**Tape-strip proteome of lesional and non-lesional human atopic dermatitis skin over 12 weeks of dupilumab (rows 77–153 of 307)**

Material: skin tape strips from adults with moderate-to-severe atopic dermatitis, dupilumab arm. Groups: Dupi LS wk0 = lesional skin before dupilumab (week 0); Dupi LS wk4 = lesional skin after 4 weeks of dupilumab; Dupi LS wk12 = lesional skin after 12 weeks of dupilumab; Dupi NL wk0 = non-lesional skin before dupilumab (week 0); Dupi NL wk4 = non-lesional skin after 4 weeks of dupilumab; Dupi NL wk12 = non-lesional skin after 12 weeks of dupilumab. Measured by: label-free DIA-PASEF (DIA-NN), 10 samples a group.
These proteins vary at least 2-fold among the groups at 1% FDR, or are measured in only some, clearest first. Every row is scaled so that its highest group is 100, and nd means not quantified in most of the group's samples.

gene name	name	Dupi LS wk0	Dupi LS wk4	Dupi LS wk12	Dupi NL wk0	Dupi NL wk4	Dupi NL wk12
SERPINB6	Serpin B6	25	32	67	87	100	95
SPRR1B/SPRR1A	Cornifin-B	67	100	68	41	36	35
NAGA	Alpha-N-acetylgalactosaminidase	33	30	62	81	79	100
DCXR	L-xylulose reductase	32	45	64	78	100	72
QPCT	Glutaminyl-peptide cyclotransferase	31	45	70	82	100	88
PPL	Periplakin	100	76	49	35	31	35
CFL1	Cofilin-1	100	86	54	40	27	26
PRCP	Lysosomal Pro-X carboxypeptidase	28	36	64	87	97	100
PPIA	Peptidyl-prolyl cis-trans isomerase A	100	85	48	43	27	29
GAA	Lysosomal alpha-glucosidase	27	41	60	89	100	86
PSMA3	Proteasome subunit alpha type-3	31	43	73	76	100	91
GPHN	Gephyrin	28	47	72	93	100	98
GPT	Alanine aminotransferase 1	34	44	65	70	83	100
IGHG2	Immunoglobulin heavy constant gamma 2	100	42	31	68	38	28
SSR1	Translocon-associated protein subunit alpha	30	48	76	75	100	98
PSMB4	Proteasome subunit beta type-4	33	48	87	79	97	100
PCBP2	Poly(rC)-binding protein 2	100	80	46	40	36	30
TMED4	Transmembrane emp24 domain-containing protein 4	32	43	49	83	100	87
YWHAZ	14-3-3 protein zeta/delta	100	72	35	26	23	23
HEXA	Beta-hexosaminidase subunit alpha	26	42	63	88	100	97
GSS	Glutathione synthetase	33	44	71	89	94	100
MYCBP2	E3 ubiquitin-protein ligase MYCBP2	38	55	67	81	91	100
PADI1	Protein-arginine deiminase type-1	32	45	82	88	100	92
EML4	Echinoderm microtubule-associated protein-like 4	39	37	50	69	100	98
ASAH1	Acid ceramidase	23	36	59	89	100	94
KRT16	Keratin, type I cytoskeletal 16	100	90	53	33	25	24
KRT74	Keratin, type II cytoskeletal 74	26	36	53	85	99	100
HSPB1	Heat shock protein beta-1	100	81	56	40	37	33
GGCT	Gamma-glutamylcyclotransferase	30	40	71	80	82	100
SPPL2A	Signal peptide peptidase-like 2A	33	44	60	78	96	100
KRT72	Keratin, type II cytoskeletal 72	31	46	65	80	100	79
HSPA8	Heat shock cognate 71 kDa protein	100	86	42	34	27	33
GUSB	Beta-glucuronidase	30	47	61	100	97	93
ELMOD1	ELMO domain-containing protein 1	29	40	61	67	100	88
GSR	Glutathione reductase, mitochondrial	37	44	61	90	100	100
SERPINB7	Serpin B7	32	51	81	90	98	100
C11orf54	Ester hydrolase C11orf54	35	47	73	81	100	91
ACTB/ACTG1	Actin, cytoplasmic 1	100	74	46	39	26	32
KLK5	Kallikrein-5	36	44	61	100	94	91
CAMK2D	Calcium/calmodulin-dependent protein kinase type II subunit delta	27	41	58	83	100	83
TGM3	Protein-glutamine gamma-glutamyltransferase E	36	54	77	78	100	79
DTD1	D-aminoacyl-tRNA deacylase 1	27	44	66	98	100	93
LACRT	Extracellular glycoprotein lacritin	17	18	29	64	100	46
IMPA2	Inositol monophosphatase 2	37	53	76	80	100	87
H4C1	Histone H4	100	65	44	49	23	33
ALDH7A1	Alpha-aminoadipic semialdehyde dehydrogenase	33	45	79	76	100	90
PSMB5	Proteasome subunit beta type-5	34	54	84	75	100	86
MAN2B1	Lysosomal alpha-mannosidase	36	45	76	93	100	95
CPVL	Probable serine carboxypeptidase CPVL	40	35	60	91	100	80
FASN	Fatty acid synthase	100	92	64	43	44	43
ARF3/ARF1	ADP-ribosylation factor 3	98	100	71	49	38	47
KLK11	Kallikrein-11	34	52	80	71	100	81
PSMB6	Proteasome subunit beta type-6	37	46	88	85	96	100
SCPEP1	Retinoid-inducible serine carboxypeptidase	26	40	55	82	100	88
PKM	Pyruvate kinase PKM	100	69	68	32	31	28
VCP	Transitional endoplasmic reticulum ATPase	100	93	47	34	30	30
TXN	Thioredoxin	32	48	73	95	100	84
TUBB	Tubulin beta chain	100	81	56	38	28	33
SPINK5	Serine protease inhibitor Kazal-type 5	37	43	65	79	100	86
TINCR	Ubiquitin domain-containing protein TINCR	30	44	73	100	96	95
PSMA2	Proteasome subunit alpha type-2	38	53	92	89	100	92
GNPDA1	Glucosamine-6-phosphate deaminase 1	42	49	78	78	100	98
PSAP	Prosaposin	32	45	76	90	100	94
IQGAP1	Ras GTPase-activating-like protein IQGAP1	100	86	58	47	34	37
SOD1	Superoxide dismutase [Cu-Zn]	36	43	68	100	93	95
GALC	Galactocerebrosidase	34	49	64	95	100	74
KRT9	Keratin, type I cytoskeletal 9	30	28	49	100	88	72
APOD	Apolipoprotein D	28	31	55	86	92	100
CBR1	Carbonyl reductase [NADPH] 1	97	100	67	46	38	44
SYPL1	Synaptophysin-like protein 1	32	48	70	95	95	100
TUBB4B	Tubulin beta-4B chain	100	92	46	37	29	31
NEU1	Sialidase-1	36	44	59	70	100	86
PCBP1	Poly(rC)-binding protein 1	100	75	53	47	43	38
KRT1	Keratin, type II cytoskeletal 1	32	47	70	76	100	74
CALML5	Calmodulin-like protein 5	100	65	37	34	28	22
ACTN4	Alpha-actinin-4	100	82	46	36	31	33
H2AC11/H2AC7/H2AC20/…	Histone H2A type 1	100	55	33	45	15	21